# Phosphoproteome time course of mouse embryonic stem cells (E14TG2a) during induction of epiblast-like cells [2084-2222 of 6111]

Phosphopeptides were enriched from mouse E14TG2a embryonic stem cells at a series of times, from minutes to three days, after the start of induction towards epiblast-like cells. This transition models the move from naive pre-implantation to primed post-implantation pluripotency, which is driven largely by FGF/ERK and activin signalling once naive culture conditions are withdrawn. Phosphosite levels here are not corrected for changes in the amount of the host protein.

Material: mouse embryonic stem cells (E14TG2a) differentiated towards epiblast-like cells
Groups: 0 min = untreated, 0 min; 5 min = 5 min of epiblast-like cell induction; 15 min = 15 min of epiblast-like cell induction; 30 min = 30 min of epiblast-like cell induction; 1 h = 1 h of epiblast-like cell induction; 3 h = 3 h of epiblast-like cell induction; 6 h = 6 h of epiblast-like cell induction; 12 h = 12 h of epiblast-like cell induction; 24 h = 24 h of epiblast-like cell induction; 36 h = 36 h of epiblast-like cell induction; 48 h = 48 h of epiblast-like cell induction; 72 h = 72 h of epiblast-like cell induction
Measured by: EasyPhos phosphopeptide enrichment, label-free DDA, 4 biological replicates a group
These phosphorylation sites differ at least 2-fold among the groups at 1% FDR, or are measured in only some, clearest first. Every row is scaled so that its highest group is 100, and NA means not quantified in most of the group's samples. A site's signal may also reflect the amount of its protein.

symbol	residue	protein id	description	0 min	5 min	15 min	30 min	1 h	3 h	6 h	12 h	24 h	36 h	48 h	72 h
Map2	S1796	P20357	Microtubule-associated protein 2	NA	69	75	52	31	38	16	15	9	21	36	100
Atxn2l	S561	Q7TQH0	Ataxin-2-like protein	100	44	28	37	24	8	22	28	35	23	19	NA
Racgap1	S215	Q9WVM1	Rac GTPase-activating protein 1	32	NA	NA	NA	13	13	37	79	100	94	52	69
Dnmt3l	T21	Q9CWR8	DNA (cytosine-5)-methyltransferase 3-like	NA	NA	NA	NA	NA	NA	9	78	84	100	92	45
Lmna	S390	P48678	Prelamin-A/C	56	31	45	43	43	64	100	66	95	99	59	31
Gripap1	S653	Q8VD04	GRIP1-associated protein 1	NA	18	17	37	58	60	69	85	100	67	77	55
Nav1	S21	Q8CH77	Neuron navigator 1	100	59	43	52	47	49	31	34	27	17	20	NA
Mki67	S1587	E9PVX6	Proliferation marker protein Ki-67	35	100	76	79	51	33	28	22	45	68	47	43
Luzp1	S513	Q8R4U7	Leucine zipper protein 1	53	100	77	56	42	NA	NA	18	26	32	NA	NA
Znf423	T391	Q80TS5	Zinc finger protein 423	17	NA	NA	NA	NA	NA	8	83	73	100	79	25
Yipf6	S24 and/or S27	Q8BR70	Protein YIPF6	53	100	47	43	40	40	20	35	20	19	17	17
Tmpo	T449	Q61033	Lamina-associated polypeptide 2, isoforms alpha/zeta	47	59	57	18	34	64	63	40	38	83	78	100
Kazn	S356	Q69ZS8	Kazrin	100	19	69	37	19	62	53	89	17	10	19	22
Dnmt3l	S31	Q9CWR8	DNA (cytosine-5)-methyltransferase 3-like	NA	NA	NA	NA	NA	NA	NA	14	71	92	100	27
Nek1	S966	P51954	Serine/threonine-protein kinase Nek1	25	100	84	65	37	7	31	18	31	44	51	18
Mki67	S276	E9PVX6	Proliferation marker protein Ki-67	9	NA	NA	NA	43	22	13	12	23	100	NA	27
Etv3	S139	Q8R4Z4	ETS translocation variant 3	26	59	44	74	100	88	75	43	32	30	18	36
Trak1	S199	Q6PD31	Trafficking kinesin-binding protein 1	82	100	78	76	36	24	19	14	13	NA	NA	NA
Pdzd4	S255	Q9QY39	PDZ domain-containing protein 4	30	24	25	33	27	NA	NA	50	77	100	86	99
Plekha7	S848	Q3UIL6	Pleckstrin homology domain-containing family A member 7	NA	67	100	13	17	NA	NA	NA	NA	NA	NA	NA
Tanc1	S1662	Q0VGY8	Protein TANC1	21	10	NA	NA	NA	100	21	21	NA	NA	NA	NA
Serbp1	S197	Q9CY58	SERPINE1 mRNA-binding protein 1	13	17	16	34	18	43	47	73	69	100	35	14
Skic2	S242	Q6NZR5	Superkiller complex protein 2	29	28	29	34	52	59	63	37	57	70	100	83
G3bp1	T268	P97855	Ras GTPase-activating protein-binding protein 1	100	42	39	24	39	46	58	36	58	66	44	42
Yap1	S112	P46938	Transcriptional coactivator YAP1	90	100	78	74	30	15	49	38	31	47	33	19
Plekha7	S1060	Q3UIL6	Pleckstrin homology domain-containing family A member 7	NA	79	100	72	51	NA	NA	NA	NA	30	14	16
Sf3b2	T294	Q3UJB0	Splicing factor 3B subunit 2	29	15	19	34	33	32	52	100	70	62	41	32
Dync1li1	S516	Q8R1Q8	Cytoplasmic dynein 1 light intermediate chain 1	24	71	72	97	100	77	48	27	41	56	56	51
Srgap2	S206	Q91Z67	SLIT-ROBO Rho GTPase-activating protein 2	NA	8	7	NA	100	67	NA	NA	NA	34	5	NA
Supt20h	S520	Q7TT00	Transcription factor SPT20 homolog	27	75	100	78	49	8	NA	NA	NA	NA	NA	11
Tex2	S802	Q6ZPJ0	Testis-expressed protein 2	100	73	11	60	46	52	10	19	33	16	16	8
C2cd2	S649	E9Q3C1	C2 domain-containing protein 2	80	100	66	74	66	53	61	63	47	32	21	28
Plekhg1	S670	F6S200	Pleckstrin homology domain containing, family G (with RhoGef domain) member 1	86	100	90	74	56	40	18	NA	48	98	NA	NA
Helb	S1026	Q6NVF4	DNA helicase B	100	73	53	40	16	22	35	38	40	32	24	12
Fnip1	S593 and/or S594	Q68FD7	Folliculin-interacting protein 1	100	96	46	30	4	8	9	26	12	NA	14	13
Dact3	S165	Q0PHV7	Dapper homolog 3	NA	24	28	28	19	18	NA	NA	17	12	32	100
Stx7	S126	O70439	Syntaxin-7	75	100	93	63	57	61	46	47	44	35	30	30
Cenpv	S18	Q9CXS4	Centromere protein V	36	49	45	24	48	74	84	58	97	100	68	51
U2af1	S61	Q9D883	Splicing factor U2AF 35 kDa subunit	16	43	71	83	100	32	19	12	13	21	29	34
Atrx	S1929	Q61687	Transcriptional regulator ATRX	47	39	36	38	31	50	74	100	81	79	47	51
Nup98	S623	Q6PFD9	Nuclear pore complex protein Nup98-Nup96	44	96	70	100	84	58	35	33	34	34	26	30
Clasp2	S531	Q8BRT1	CLIP-associating protein 2	NA	42	37	68	98	100	85	65	56	54	52	66
Rbbp7	S95	Q60973	Histone-binding protein RBBP7	61	77	69	12	44	68	100	76	70	89	84	65
Hirip3	S208	Q8BLH7	HIRA-interacting protein 3	13	12	17	9	12	8	11	12	17	20	100	61
Tcof1	S433	O08784	Treacle protein	14	10	10	14	16	18	18	27	17	32	100	76
Fzr1	S138	Q9R1K5	Fizzy-related protein homolog	23	19	17	19	29	39	58	86	100	73	28	22
Cry1	S588	P97784	Cryptochrome-1	100	58	72	58	76	74	45	19	21	21	27	26
Znf423	S58	Q80TS5	Zinc finger protein 423	12	12	11	14	11	8	10	56	100	37	57	71
Cobll1	S551	Q3UMF0	Cordon-bleu protein-like 1	27	26	23	34	38	21	23	28	28	53	93	100
Mybbp1a	T1220	Q7TPV4	Myb-binding protein 1A	31	17	24	17	24	32	61	44	70	100	68	44
Camsap3	S373	Q80VC9	Calmodulin-regulated spectrin-associated protein 3	100	23	16	12	21	37	31	51	36	32	15	NA
Dvl2	S616	Q60838	Segment polarity protein dishevelled homolog DVL-2	27	36	NA	23	34	34	36	33	57	91	100	95
Nfatc2	S759 and/or S761	Q60591	Nuclear factor of activated T-cells, cytoplasmic 2	NA	NA	NA	13	NA	26	29	40	100	73	32	24
Zfc3h1	S812	B2RT41	Zinc finger, C3H1-type containing	21	19	24	24	22	31	40	48	30	24	53	100
L3mbtl2	T66	P59178	Lethal(3)malignant brain tumor-like protein 2	23	32	27	75	56	52	46	54	84	100	36	44
Dnmt1	S142	P13864	DNA (cytosine-5)-methyltransferase 1	95	94	94	36	100	29	9	15	13	34	16	NA
Mis18bp1	S894	Q80WQ8	Mis18-binding protein 1	14	29	28	100	93	38	53	42	17	21	NA	17
Luzp1	S612	Q8R4U7	Leucine zipper protein 1	55	24	17	32	36	25	41	68	66	73	100	60
Ptpn12	S632	P35831	Tyrosine-protein phosphatase non-receptor type 12	NA	13	19	NA	33	22	61	57	100	74	58	70
Arhgap21	S918	Q6DFV3	Rho GTPase-activating protein 21	57	100	90	81	84	40	35	32	32	39	30	41
Zfp644	S1154	E9Q624	Zinc finger protein 644	NA	14	NA	NA	NA	18	26	29	32	82	100	92
Jakmip1	S382	Q8BVL9	Janus kinase and microtubule-interacting protein 1	100	96	68	70	57	49	49	46	24	8	8	10
Farp1	S373	F8VPU2	FERM, ARHGEF and pleckstrin domain-containing protein 1	100	76	74	33	25	23	8	10	NA	13	21	51
Fhod1	S514	Q6P9Q4	FH1/FH2 domain-containing protein 1	71	100	72	51	24	NA	NA	NA	NA	NA	NA	17
Pds5a	S1300	Q6A026	Sister chromatid cohesion protein PDS5 homolog A	33	56	62	54	50	33	31	32	40	38	100	83
Atad2b	T1097	E9Q166	ATPase family, AAA domain containing 2B	72	16	79	16	72	87	100	43	57	53	NA	32
Mast4	S255	Q811L6	Microtubule-associated serine/threonine-protein kinase 4	NA	100	84	73	87	78	41	13	14	17	14	21
Bag3	S179	Q9JLV1	BAG family molecular chaperone regulator 3	87	50	53	48	54	68	89	100	43	28	30	25
H1-4	T35	P43274	Histone H1.4	57	36	36	24	42	27	43	51	44	42	55	100
Mast3	S934	Q3U214	Microtubule-associated serine/threonine-protein kinase 3	NA	74	100	54	27	NA	7	NA	NA	NA	NA	NA
Nav1	S93	Q8CH77	Neuron navigator 1	80	78	48	100	84	67	42	39	40	22	17	20
Mapkap1	S510	Q8BKH7	Target of rapamycin complex 2 subunit MAPKAP1	100	89	75	91	75	48	40	30	NA	42	45	61
Vipas39	S103	Q8BGQ1	Spermatogenesis-defective protein 39 homolog	99	100	53	30	16	30	9	33	17	9	46	46
Srrm2	S969	Q8BTI8	Serine/arginine repetitive matrix protein 2	27	19	22	41	24	37	46	35	52	74	68	100
Phf6	S154	Q9D4J7	PHD finger protein 6	37	28	21	14	59	41	50	56	79	79	100	54
Cep170	S355 and/or S358	Q6A065	Centrosomal protein of 170 kDa	100	NA	51	NA	27	77	71	56	63	26	20	28
Bcl9	S107	Q9D219	B-cell CLL/lymphoma 9 protein	36	65	53	100	65	24	NA	NA	22	37	40	59
Ablim1	S475	Q8K4G5	Actin-binding LIM protein 1	100	91	71	62	66	78	94	46	33	19	18	36
Pten	S385	O08586	Phosphatidylinositol 3,4,5-trisphosphate 3-phosphatase and dual-specificity protein phosphatase PTEN	34	29	19	20	28	45	46	49	54	51	100	96
Pex1	S1182	Q5BL07	Peroxisomal ATPase PEX1	70	100	98	87	72	62	44	43	33	43	39	40
Sufu	S346	Q9Z0P7	Suppressor of fused homolog	50	88	100	99	91	46	37	29	29	38	16	28
Ranbp2	S778	Q9ERU9	E3 SUMO-protein ligase RanBP2	100	44	66	67	64	73	71	6	23	19	7	NA
Plekhg2	S1277	Q6KAU7	Pleckstrin homology domain-containing family G member 2	14	8	NA	NA	NA	NA	21	23	NA	NA	10	100
Sec13	S309	Q9D1M0	Protein SEC13 homolog	19	38	41	22	50	27	32	62	63	43	69	100
Srcap	S2710	A0A087WNL7	Snf2-related CREBBP activator protein	42	100	93	89	39	NA	NA	NA	NA	19	NA	NA
Slc9a1	S793	Q61165	Sodium/hydrogen exchanger 1	100	NA	76	74	NA	NA	70	45	35	14	NA	29
Osbpl11	S15	Q8CI95	Oxysterol-binding protein	100	27	9	NA	NA	NA	NA	9	NA	NA	NA	NA
Ahctf1	S1092	Q8CJF7	Protein ELYS	21	83	73	96	100	43	NA	17	21	29	40	35
Kif23	S936	E9Q5G3	Kinesin-like protein KIF23	22	19	NA	12	16	NA	NA	26	62	71	100	82
Mark2	S532	Q05512	Serine/threonine-protein kinase MARK2	NA	100	68	36	19	11	17	19	15	15	23	NA
Dbnl	S280	Q62418	Drebrin-like protein	14	100	66	32	20	11	NA	NA	NA	17	14	NA
Aak1	S668	Q3UHJ0	AP2-associated protein kinase 1	18	65	51	36	89	100	99	66	78	26	40	45
Eps15l1	S253	Q60902	Epidermal growth factor receptor substrate 15-like 1	58	13	15	34	96	100	55	58	54	38	7	NA
Fsaf1	S9	Q8CIL4	40S small subunit processome assembly factor 1	54	40	45	32	38	45	38	35	27	23	37	100
Rab11fip1	S344	Q9D620	Rab11 family-interacting protein 1	100	66	51	30	28	22	58	21	18	15	20	22
Lima1	S360	Q9ERG0	LIM domain and actin-binding protein 1	57	64	56	61	73	100	81	58	41	27	NA	14
Fnip1	S292 and/or S296	Q68FD7	Folliculin-interacting protein 1	44	81	81	100	56	52	39	32	32	21	NA	NA
Ahdc1	S1088	Q6PAL7	Transcription factor Gibbin	34	21	34	25	25	30	35	39	47	55	59	100
Spry4	S126	Q9WTP2	Protein sprouty homolog 4	NA	NA	NA	NA	NA	71	100	91	47	31	33	19
Dlgap5	S620	Q8K4R9	Disks large-associated protein 5	57	55	66	22	46	68	100	63	92	96	42	57
Zbtb44	S191	Q8R0A2	Zinc finger and BTB domain-containing protein 44	100	76	58	78	61	56	57	61	34	13	10	8
Akap12	S489	Q9WTQ5	A-kinase anchor protein 12	55	23	26	27	35	34	57	100	60	49	37	27
Naa12	S199	Q9CQX6	N-terminal amino-acid N(alpha)-acetyltransferase NatA	100	84	83	87	88	93	80	68	47	36	39	51
Basp1	S192	Q91XV3	Brain acid soluble protein 1	NA	22	24	18	NA	18	16	NA	96	100	62	NA
Map1b	S1403	P14873	Microtubule-associated protein 1B	29	23	36	28	52	47	66	59	66	74	80	100
Map7d1	S368	A2AJI0	MAP7 domain-containing protein 1	100	45	NA	NA	NA	12	18	28	46	67	76	72
Atat1	S315	Q8K341	Alpha-tubulin N-acetyltransferase 1	100	63	35	16	24	26	30	29	37	13	17	24
Rab11fip5	S251	Q8R361	Rab11 family-interacting protein 5	100	9	10	NA	NA	31	100	95	NA	NA	NA	NA
Rbm15b	T234	Q6PHZ5	Putative RNA-binding protein 15B	NA	79	100	57	81	10	11	NA	NA	16	NA	27
Zfand5	S58	O88878	AN1-type zinc finger protein 5	34	NA	25	26	17	22	36	56	37	100	26	22
Cables1	S272 and/or S274	Q9ESJ1	CDK5 and ABL1 enzyme substrate 1	59	53	55	72	100	81	71	55	50	33	23	59
Sema4d	S787	O09126	Semaphorin-4D	NA	NA	NA	9	NA	NA	NA	NA	30	61	73	100
Fsd1	S313 and/or S317	Q7TPM6	Fibronectin type III and SPRY domain-containing protein 1	54	NA	NA	NA	21	23	NA	35	66	36	62	100
Myo10	S961	F8VQB6	Unconventional myosin-X	58	83	87	81	100	58	32	42	33	51	36	25
Pxn	S83	Q8VI36	Paxillin	52	100	88	98	76	40	33	38	39	24	NA	17
Cdca5	S164	Q9CPY3	Sororin	33	38	51	11	43	60	100	43	72	95	47	64
Lad1	S259	P57016	Ladinin-1	53	38	34	33	26	23	49	44	27	NA	52	100
Dock6	S186 and/or S189	E9QPN7	Dedicator of cytokinesis protein 6	42	25	30	100	78	59	49	48	37	30	47	22
Cert1	S377	Q9EQG9	Ceramide transfer protein	66	39	43	30	25	40	53	86	62	100	98	93
Macroh2a1	T178	Q9QZQ8	Core histone macro-H2A.1	97	100	79	69	69	55	64	53	14	NA	NA	NA
H1-3	S2	P43277	Histone H1.3	100	88	78	67	66	70	69	44	34	31	13	83
Ercc6l	T1037	Q8BHK9	DNA excision repair protein ERCC-6-like	40	45	58	16	46	56	56	44	80	100	71	74
Srrm2	S1535	Q8BTI8	Serine/arginine repetitive matrix protein 2	17	15	27	28	30	65	58	90	79	100	29	18
Nop56	S567	Q9D6Z1	Nucleolar protein 56	31	49	52	21	47	68	86	56	76	100	74	68
Kank4	S74	Q6P9J5	KN motif and ankyrin repeat domain-containing protein 4	100	60	26	16	NA	NA	NA	NA	NA	8	NA	NA
Tcof1	S767	O08784	Treacle protein	22	22	32	68	57	53	NA	NA	32	26	96	100
Ptpn14	S762	Q62130	Tyrosine-protein phosphatase non-receptor type 14	13	14	16	15	17	19	16	29	29	45	47	100
Rpgr	S914	Q9R0X5	X-linked retinitis pigmentosa GTPase regulator	53	15	NA	NA	24	28	61	100	81	76	50	48
Nufip2	S649	Q5F2E7	FMR1-interacting protein NUFIP2	39	42	32	35	35	24	22	29	66	59	100	38
E2f8	S412	Q58FA4	Transcription factor E2F8	23	38	24	21	25	26	40	45	66	24	90	100
Fhod1	S524	Q6P9Q4	FH1/FH2 domain-containing protein 1	57	52	58	54	72	73	100	77	78	36	33	26
Zc3hc1	S369	Q80YV2	Zinc finger C3HC-type protein 1	17	23	34	41	28	47	37	43	64	71	100	46
Topors	S566	Q80Z37	E3 ubiquitin-protein ligase Topors	45	24	22	NA	24	27	47	40	86	100	63	66
Ppfibp1	S560	Q8C8U0	Liprin-beta-1	37	25	26	59	60	42	33	34	40	71	94	100
Gtse1	T465	Q8R080	G2 and S phase-expressed protein 1	56	71	44	17	57	51	100	84	86	78	53	24
Sipa1l1	S1544	Q8C0T5	Signal-induced proliferation-associated 1-like protein 1	48	100	75	65	86	52	39	40	44	34	22	25
Atp7a	S356	Q64430	Copper-transporting ATPase 1	35	71	61	NA	90	100	26	43	11	22	30	15
Cep128	S1007	Q8BI22	Centrosomal protein of 128 kDa	86	81	83	67	100	71	67	89	73	54	32	34
Cttnbp2nl	S556	Q99LJ0	CTTNBP2 N-terminal-like protein	15	85	93	86	100	50	22	NA	39	73	22	20